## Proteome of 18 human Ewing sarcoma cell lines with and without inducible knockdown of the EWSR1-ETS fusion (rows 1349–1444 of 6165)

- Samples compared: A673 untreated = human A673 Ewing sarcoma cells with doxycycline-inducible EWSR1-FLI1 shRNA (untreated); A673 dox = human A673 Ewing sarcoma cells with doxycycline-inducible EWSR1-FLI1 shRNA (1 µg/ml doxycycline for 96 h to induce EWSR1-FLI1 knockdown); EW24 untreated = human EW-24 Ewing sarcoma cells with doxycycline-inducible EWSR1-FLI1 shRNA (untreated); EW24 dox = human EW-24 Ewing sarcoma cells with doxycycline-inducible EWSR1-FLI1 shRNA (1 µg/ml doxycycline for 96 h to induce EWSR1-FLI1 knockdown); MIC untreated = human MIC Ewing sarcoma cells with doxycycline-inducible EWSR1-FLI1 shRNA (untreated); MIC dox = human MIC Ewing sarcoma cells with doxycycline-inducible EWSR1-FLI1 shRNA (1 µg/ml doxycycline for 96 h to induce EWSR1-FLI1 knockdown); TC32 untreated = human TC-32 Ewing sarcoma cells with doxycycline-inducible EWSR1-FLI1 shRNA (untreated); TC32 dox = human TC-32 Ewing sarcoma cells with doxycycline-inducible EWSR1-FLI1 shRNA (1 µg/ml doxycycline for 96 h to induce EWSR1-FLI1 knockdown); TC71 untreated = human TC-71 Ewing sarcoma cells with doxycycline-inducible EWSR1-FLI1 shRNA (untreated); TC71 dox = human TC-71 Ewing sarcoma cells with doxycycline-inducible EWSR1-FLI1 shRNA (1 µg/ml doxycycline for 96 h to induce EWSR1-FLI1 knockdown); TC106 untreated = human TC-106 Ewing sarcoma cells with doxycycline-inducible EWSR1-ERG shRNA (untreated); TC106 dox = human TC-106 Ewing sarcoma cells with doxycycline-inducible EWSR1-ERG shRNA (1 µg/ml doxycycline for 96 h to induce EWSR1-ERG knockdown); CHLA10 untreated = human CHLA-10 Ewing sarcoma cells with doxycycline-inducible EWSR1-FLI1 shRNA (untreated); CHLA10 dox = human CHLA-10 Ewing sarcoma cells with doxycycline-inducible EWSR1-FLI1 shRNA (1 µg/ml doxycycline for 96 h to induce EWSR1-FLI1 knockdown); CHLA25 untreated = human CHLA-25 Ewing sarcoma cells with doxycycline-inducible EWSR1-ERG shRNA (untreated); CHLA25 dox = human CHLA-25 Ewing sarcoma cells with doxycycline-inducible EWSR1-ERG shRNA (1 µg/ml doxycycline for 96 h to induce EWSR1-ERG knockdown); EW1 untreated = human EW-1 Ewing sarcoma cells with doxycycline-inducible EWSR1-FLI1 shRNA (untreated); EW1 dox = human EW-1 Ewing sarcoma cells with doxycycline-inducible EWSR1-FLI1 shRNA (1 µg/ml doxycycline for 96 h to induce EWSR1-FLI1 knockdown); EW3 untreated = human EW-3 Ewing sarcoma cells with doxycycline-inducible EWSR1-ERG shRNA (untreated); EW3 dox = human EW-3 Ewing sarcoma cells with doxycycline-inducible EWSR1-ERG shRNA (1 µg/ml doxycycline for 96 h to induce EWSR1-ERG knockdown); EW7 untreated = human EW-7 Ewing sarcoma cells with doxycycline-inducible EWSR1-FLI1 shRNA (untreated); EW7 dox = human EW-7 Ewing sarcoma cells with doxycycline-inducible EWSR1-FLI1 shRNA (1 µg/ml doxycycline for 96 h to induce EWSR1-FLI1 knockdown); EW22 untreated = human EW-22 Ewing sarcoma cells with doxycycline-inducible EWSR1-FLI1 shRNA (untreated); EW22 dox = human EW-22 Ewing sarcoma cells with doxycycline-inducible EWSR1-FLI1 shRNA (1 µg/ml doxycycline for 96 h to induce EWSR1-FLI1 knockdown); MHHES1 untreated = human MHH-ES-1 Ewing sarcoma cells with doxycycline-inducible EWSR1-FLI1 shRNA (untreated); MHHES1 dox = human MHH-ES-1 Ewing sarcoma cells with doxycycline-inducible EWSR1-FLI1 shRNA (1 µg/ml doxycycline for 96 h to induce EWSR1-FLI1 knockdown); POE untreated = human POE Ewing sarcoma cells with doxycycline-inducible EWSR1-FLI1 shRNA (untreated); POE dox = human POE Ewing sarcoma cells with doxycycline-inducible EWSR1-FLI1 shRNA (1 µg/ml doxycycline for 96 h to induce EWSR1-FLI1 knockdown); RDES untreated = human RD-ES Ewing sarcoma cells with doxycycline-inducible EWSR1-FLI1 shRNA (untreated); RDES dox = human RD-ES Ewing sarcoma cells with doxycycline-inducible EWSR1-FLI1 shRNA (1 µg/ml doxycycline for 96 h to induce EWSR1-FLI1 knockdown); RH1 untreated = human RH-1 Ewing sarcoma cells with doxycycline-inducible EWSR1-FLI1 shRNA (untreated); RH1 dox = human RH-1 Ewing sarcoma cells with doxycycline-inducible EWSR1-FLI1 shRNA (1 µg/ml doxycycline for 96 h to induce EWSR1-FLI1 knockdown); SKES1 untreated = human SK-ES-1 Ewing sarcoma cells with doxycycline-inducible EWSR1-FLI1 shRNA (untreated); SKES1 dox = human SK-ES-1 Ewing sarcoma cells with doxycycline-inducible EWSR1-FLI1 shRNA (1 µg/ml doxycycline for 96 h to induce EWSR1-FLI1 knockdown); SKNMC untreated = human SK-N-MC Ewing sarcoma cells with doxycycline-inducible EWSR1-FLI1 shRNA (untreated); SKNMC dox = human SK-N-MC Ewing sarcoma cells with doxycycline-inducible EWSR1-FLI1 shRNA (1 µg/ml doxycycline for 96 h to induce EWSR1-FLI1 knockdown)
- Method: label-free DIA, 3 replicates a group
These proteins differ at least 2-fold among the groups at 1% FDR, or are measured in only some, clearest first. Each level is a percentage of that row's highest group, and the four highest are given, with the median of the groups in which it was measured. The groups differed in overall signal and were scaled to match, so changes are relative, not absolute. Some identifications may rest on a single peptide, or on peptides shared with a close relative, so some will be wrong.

- ERC protein 2 (ERC2)  TC106 untreated (100), TC106 dox (71), SKES1 untreated (55), CHLA25 dox (53), median of 28 (37)
- Transportin-3 (TNPO3)  CHLA10 untreated (100), CHLA10 dox (85), SKNMC untreated (77), RH1 untreated (71), median of 36 (40)
- Immunity-related GTPase family Q protein (IRGQ)  CHLA10 dox (100), CHLA10 untreated (83), RDES untreated (79), RDES dox (59), median of 36 (25)
- Synaptosomal-associated protein 23 (SNAP23)  TC106 dox (100), TC106 untreated (50), EW3 dox (45), POE dox (44), median of 36 (13)
- Segment polarity protein dishevelled homolog DVL-2 (DVL2)  EW1 untreated (100), EW1 dox (91), EW24 untreated (62), POE dox (58), median of 36 (44)
- Histone-lysine N-methyltransferase SETMAR (SETMAR)  CHLA10 dox (100), SKES1 dox (92), CHLA10 untreated (88), TC32 dox (80), median of 14 (56)
- Ribosomal protein uL24-like (RPL26L1)  TC106 dox (100), EW22 untreated (93), CHLA25 untreated (75), TC32 untreated (75), median of 36 (49)
- Protein arginine N-methyltransferase 3 (PRMT3)  TC71 untreated (100), TC106 dox (99), TC106 untreated (93), EW1 untreated (79), median of 32 (37)
- Focal adhesion kinase 1 (PTK2)  CHLA10 dox (100), SKES1 dox (90), EW22 dox (84), EW22 untreated (82), median of 34 (54)
- WD repeat-containing protein 13 (WDR13)  RH1 dox (100), CHLA25 dox (91), EW22 dox (90), RH1 untreated (89), median of 36 (38)
- ARF GTPase-activating protein GIT1 (GIT1)  CHLA25 dox (100), EW24 dox (95), EW7 dox (94), SKNMC dox (94), median of 36 (70)
- TATA-binding protein-associated factor 2N (TAF15)  EW3 dox (100), EW3 untreated (82), EW24 dox (77), SKNMC dox (72), median of 36 (31)
- Chromosome-associated kinesin KIF4A (KIF4A)  RH1 untreated (100), RH1 dox (91), A673 untreated (79), TC71 untreated (73), median of 36 (43)
- Retrotransposon Gag-like protein 8C (RTL8C)  CHLA25 dox (100), CHLA25 untreated (96), EW22 dox (89), EW22 untreated (62), median of 34 (22)
- Heterogeneous nuclear ribonucleoprotein H2 (HNRNPH2)  SKNMC untreated (100), SKNMC dox (80), CHLA10 dox (52), CHLA10 untreated (41), median of 36 (20)
- Mitochondrial import receptor subunit TOM20 homolog (TOMM20)  SKES1 untreated (100), EW1 dox (98), EW1 untreated (94), SKES1 dox (90), median of 36 (58)
- Potassium-transporting ATPase alpha chain 1 (ATP4A)  TC106 dox (100), TC106 untreated (85), EW7 dox (76), A673 untreated (76), median of 34 (55)
- EH domain-containing protein 3 (EHD3)  A673 dox (100), RDES dox (56), EW24 dox (54), TC106 dox (52), median of 32 (28)
- Protein bicaudal D homolog 2 (BICD2)  RDES dox (100), RDES untreated (99), SKES1 untreated (61), POE untreated (58), median of 36 (23)
- Glutamine--fructose-6-phosphate aminotransferase [isomerizing] 1 (GFPT1)  RH1 untreated (100), RH1 dox (91), MIC dox (73), MIC untreated (69), median of 36 (37)
- CD99 antigen (CD99)  EW3 untreated (100), A673 dox (98), EW3 dox (93), EW22 dox (84), median of 36 (33)
- Glutamate--cysteine ligase regulatory subunit (GCLM)  MHHES1 dox (100), RDES dox (88), EW24 dox (58), EW24 untreated (58), median of 36 (25)
- GDP-mannose 4,6 dehydratase (GMDS)  EW22 dox (100), EW22 untreated (92), EW24 untreated (82), EW3 dox (76), median of 34 (44)
- EMILIN-1 (EMILIN1)  TC71 dox (100), POE dox (99), POE untreated (60), TC106 untreated (46), median of 16 (32)
- Cytosolic non-specific dipeptidase (CNDP2)  SKNMC dox (100), SKNMC untreated (96), EW1 dox (69), EW1 untreated (67), median of 36 (42)
- Lipoamide acyltransferase component of branched-chain alpha-keto acid dehydrogenase complex, mitochondrial (DBT)  EW22 dox (100), EW22 untreated (78), SKNMC dox (61), EW1 dox (58), median of 36 (32)
- Zinc finger matrin-type protein 2 (ZMAT2)  TC71 dox (100), POE dox (85), POE untreated (81), TC71 untreated (73), median of 34 (6)
- DnaJ homolog subfamily C member 21 (DNAJC21)  RH1 untreated (100), RH1 dox (96), SKNMC untreated (72), RDES dox (69), median of 20 (34)
- eIF-2-alpha kinase GCN2 (EIF2AK4)  EW22 dox (100), EW22 untreated (99), RDES dox (89), EW1 dox (60), median of 30 (34)
- Leukocyte receptor cluster member 8 (LENG8)  RDES dox (100), MIC untreated (43), MIC dox (42), SKES1 untreated (24), median of 30 (15)
- WD repeat-containing protein 74 (WDR74)  EW1 untreated (100), TC71 dox (84), RDES untreated (84), TC71 untreated (80), median of 36 (47)
- Metalloproteinase inhibitor 1 (TIMP1)  TC71 dox (100), TC71 untreated (77), RH1 untreated (59), EW7 untreated (50), median of 14 (24)
- Disintegrin and metalloproteinase domain-containing protein 10 (ADAM10)  EW22 dox (100), CHLA25 dox (97), SKNMC untreated (93), SKNMC dox (90), median of 34 (49)
- Erlin-2 (ERLIN2)  MHHES1 untreated (100), MHHES1 dox (68), CHLA25 untreated (54), EW7 untreated (40), median of 36 (21)
- Ceruloplasmin (CP)  EW1 untreated (100), CHLA25 untreated (66), EW1 dox (66), EW22 dox (57), median of 26 (22)
- Serine/threonine-protein kinase PAK 1 (PAK1)  EW24 dox (100), MIC dox (83), EW24 untreated (79), EW3 dox (70), median of 36 (30)
- Alkyldihydroxyacetonephosphate synthase, peroxisomal (AGPS)  A673 dox (100), RDES dox (95), TC71 untreated (95), A673 untreated (93), median of 36 (49)
- Ubiquitin thioesterase otulin (OTULIN)  EW7 dox (100), EW7 untreated (98), EW24 untreated (94), EW24 dox (90), median of 36 (33)
- Bromodomain-containing protein 1 (BRD1)  EW7 dox (100), TC71 dox (100), CHLA25 untreated (94), MIC untreated (74), median of 28 (39)
- Phosphatidate cytidylyltransferase 2 (CDS2)  MIC dox (100), MIC untreated (95), CHLA25 dox (67), CHLA25 untreated (66), median of 36 (29)
- Beta-hexosaminidase subunit alpha (HEXA)  TC71 dox (100), A673 dox (56), EW1 dox (54), EW7 dox (53), median of 36 (26)
- Ras-related protein Rab-4A (RAB4A)  TC32 untreated (100), TC32 dox (95), EW24 untreated (80), EW7 untreated (75), median of 32 (58)
- Thrombospondin-1 (THBS1)  TC106 dox (100), EW7 dox (90), EW22 dox (78), CHLA10 dox (63), median of 28 (27)
- Replication factor C subunit 1 (RFC1)  EW7 untreated (100), EW7 dox (92), RH1 untreated (52), SKNMC dox (49), median of 36 (22)
- Transmembrane protein 263 (TMEM263)  EW24 dox (100), EW24 untreated (77), SKNMC dox (61), SKNMC untreated (45), median of 32 (21)
- Formin-binding protein 1 (FNBP1)  TC32 untreated (100), A673 untreated (95), RH1 untreated (92), TC71 untreated (92), median of 34 (72)
- Ubiquitin-conjugating enzyme E2 H (UBE2H)  CHLA10 dox (100), CHLA10 untreated (71), EW7 dox (50), EW22 dox (42), median of 36 (28)
- GPI-anchor transamidase component PIGT (PIGT)  CHLA25 dox (100), CHLA25 untreated (69), TC71 untreated (53), MIC dox (53), median of 36 (31)
- Phosphatidylinositol transfer protein alpha isoform (PITPNA)  EW1 dox (100), MHHES1 dox (82), EW1 untreated (77), MHHES1 untreated (66), median of 36 (49)
- Type 2 phosphatidylinositol 4,5-bisphosphate 4-phosphatase (PIP4P2)  CHLA10 dox (100), CHLA10 untreated (61), MIC dox (27), EW1 dox (27), median of 16 (14)
- Serine/threonine-protein kinase MRCK beta (CDC42BPB)  EW3 untreated (100), RDES dox (94), A673 dox (84), MHHES1 dox (66), median of 36 (46)
- Cyclin-dependent kinase inhibitor 2A (CDKN2A)  MIC dox (100), MIC untreated (91), SKNMC dox (71), POE dox (69), median of 16 (53)
- Zinc finger protein-like 1 (ZFPL1)  A673 dox (100), MHHES1 dox (65), A673 untreated (61), SKNMC dox (58), median of 36 (17)
- Syndetin (VPS50)  RH1 dox (100), RH1 untreated (98), EW3 dox (94), SKNMC untreated (78), median of 36 (50)
- 45 kDa calcium-binding protein (SDF4)  SKNMC untreated (100), SKNMC dox (93), EW22 dox (77), MHHES1 dox (67), median of 34 (37)
- Glyceraldehyde-3-phosphate dehydrogenase, testis-specific (GAPDHS)  CHLA25 dox (100), CHLA25 untreated (85), EW22 dox (70), EW1 dox (63), median of 36 (18)
- Stromal membrane-associated protein 2 (SMAP2)  CHLA25 untreated (100), A673 dox (97), CHLA25 dox (90), A673 untreated (81), median of 30 (32)
- Derlin-1 (DERL1)  EW1 dox (100), EW1 untreated (85), TC106 untreated (33), TC106 dox (32), median of 36 (21)
- ATP-dependent RNA helicase DDX18 (DDX18)  RH1 untreated (100), RH1 dox (93), TC71 untreated (56), MIC untreated (50), median of 36 (30)
- Core-binding factor subunit beta (CBFB)  CHLA25 untreated (100), EW22 dox (89), TC106 untreated (80), TC32 dox (76), median of 36 (36)
- Solute carrier family 35 member B1 (SLC35B1)  TC106 untreated (100), TC106 dox (97), TC71 untreated (56), TC71 dox (50), median of 32 (21)
- Thioredoxin reductase 1, cytoplasmic (TXNRD1)  RDES dox (100), MHHES1 dox (70), A673 dox (63), EW7 dox (54), median of 36 (23)
- Ubiquilin-4 (UBQLN4)  TC32 untreated (100), TC32 dox (87), CHLA10 untreated (83), SKNMC untreated (80), median of 36 (34)
- Lysophospholipase-like protein 1 (LYPLAL1)  EW3 dox (100), TC32 dox (95), EW3 untreated (83), TC32 untreated (83), median of 36 (43)
- Early endosome antigen 1 (EEA1)  CHLA10 dox (100), EW7 dox (92), EW7 untreated (87), CHLA10 untreated (85), median of 36 (28)
- Migration and invasion enhancer 1 (MIEN1)  EW3 dox (100), CHLA25 dox (91), TC32 dox (83), EW7 dox (82), median of 32 (50)
- Alpha-actinin-4 (ACTN4)  RH1 dox (100), RH1 untreated (71), A673 dox (59), RDES dox (56), median of 36 (26)
- Glutamine synthetase (GLUL)  CHLA10 dox (100), EW22 dox (90), EW1 untreated (71), TC32 dox (68), median of 36 (28)
- 2',5'-phosphodiesterase 12 (PDE12)  TC32 untreated (100), TC32 dox (99), EW7 dox (95), EW7 untreated (81), median of 34 (20)
- Proteasome assembly chaperone 3 (PSMG3)  MIC dox (100), POE untreated (78), POE dox (53), CHLA10 dox (51), median of 28 (15)
- CD99 antigen-like protein 2 (CD99L2)  EW22 dox (100), EW22 untreated (58), EW7 dox (49), SKES1 untreated (39), median of 18 (21)
- General transcription factor IIF subunit 2 (GTF2F2)  EW1 dox (100), EW1 untreated (90), CHLA10 dox (88), MIC untreated (86), median of 36 (67)
- COP9 signalosome complex subunit 7a (COPS7A)  TC32 untreated (100), SKES1 dox (93), TC32 dox (87), SKES1 untreated (86), median of 34 (49)
- Ras GTPase-activating protein 1 (RASA1)  RDES dox (100), EW1 dox (68), SKNMC dox (63), SKNMC untreated (59), median of 32 (22)
- Ubiquitin conjugation factor E4 B (UBE4B)  MHHES1 untreated (100), EW22 untreated (83), SKES1 untreated (76), SKES1 dox (72), median of 36 (45)
- Protein transport protein Sec23A (SEC23A)  A673 dox (100), RDES dox (84), A673 untreated (60), EW22 dox (59), median of 36 (31)
- Neudesin (NENF)  EW7 dox (100), EW3 dox (92), TC106 dox (80), EW7 untreated (79), median of 26 (61)
- RNA-binding protein 3 (RBM3)  CHLA25 untreated (100), TC32 dox (86), TC106 untreated (72), SKNMC dox (70), median of 36 (46)
- Programmed cell death 6-interacting protein (PDCD6IP)  A673 untreated (100), A673 dox (90), TC32 dox (80), TC32 untreated (76), median of 36 (59)
- Enoyl-CoA delta isomerase 1, mitochondrial (ECI1)  POE dox (100), A673 dox (97), POE untreated (89), EW1 dox (87), median of 24 (55)
- Spectrin alpha chain, non-erythrocytic 1 (SPTAN1)  EW3 dox (100), EW3 untreated (88), EW22 dox (61), MHHES1 dox (60), median of 36 (37)
- Low-density lipoprotein receptor (LDLR)  EW3 untreated (100), TC32 dox (93), TC32 untreated (69), EW3 dox (55), median of 14 (11)
- UBX domain-containing protein 4 (UBXN4)  RH1 dox (100), RH1 untreated (88), RDES dox (85), A673 dox (65), median of 34 (34)
- 2-oxoisovalerate dehydrogenase subunit beta, mitochondrial (BCKDHB)  SKNMC dox (100), EW1 dox (98), TC71 dox (83), MIC untreated (77), median of 32 (58)
- Ubiquitin-conjugating enzyme E2 R1 (CDC34)  TC106 dox (100), TC106 untreated (96), EW7 untreated (82), RDES untreated (74), median of 36 (41)
- FYVE and coiled-coil domain-containing protein 1 (FYCO1)  MIC dox (100), EW3 dox (100), EW3 untreated (82), MIC untreated (82), median of 32 (32)
- Cyclic AMP-dependent transcription factor ATF-7 (ATF7)  TC106 untreated (100), EW7 untreated (95), SKNMC dox (74), EW24 untreated (72), median of 32 (39)
- Ribosome biogenesis regulatory protein homolog (RRS1)  EW1 untreated (100), EW1 dox (100), EW22 dox (87), EW22 untreated (80), median of 36 (48)
- ATP synthase F(0) complex subunit j, mitochondrial (ATP5MJ)  TC106 untreated (100), TC106 dox (96), EW1 dox (93), SKES1 untreated (83), median of 36 (57)
- Disintegrin and metalloproteinase domain-containing protein 15 (ADAM15)  RDES dox (100), MHHES1 dox (79), A673 dox (65), EW7 dox (59), median of 36 (24)
- Transmembrane protein 168 (TMEM168)  TC106 dox (100), CHLA25 untreated (57), TC106 untreated (57), CHLA25 dox (37), median of 32 (12)
- Bromodomain-containing protein 3 (BRD3)  TC71 untreated (100), RH1 untreated (100), TC71 dox (92), RH1 dox (90), median of 32 (43)
- Unconventional myosin-XVIIIa (MYO18A)  RH1 dox (100), RH1 untreated (78), POE dox (68), RDES dox (64), median of 24 (35)
- Lipase maturation factor 2 (LMF2)  A673 dox (100), A673 untreated (81), TC32 dox (35), EW7 dox (33), median of 36 (18)
- Acetyl-CoA carboxylase 1 (ACACA)  SKNMC untreated (100), SKNMC dox (93), EW22 untreated (60), MIC dox (56), median of 36 (38)
- Anillin (ANLN)  RH1 untreated (100), RDES untreated (96), RDES dox (87), RH1 dox (82), median of 28 (41)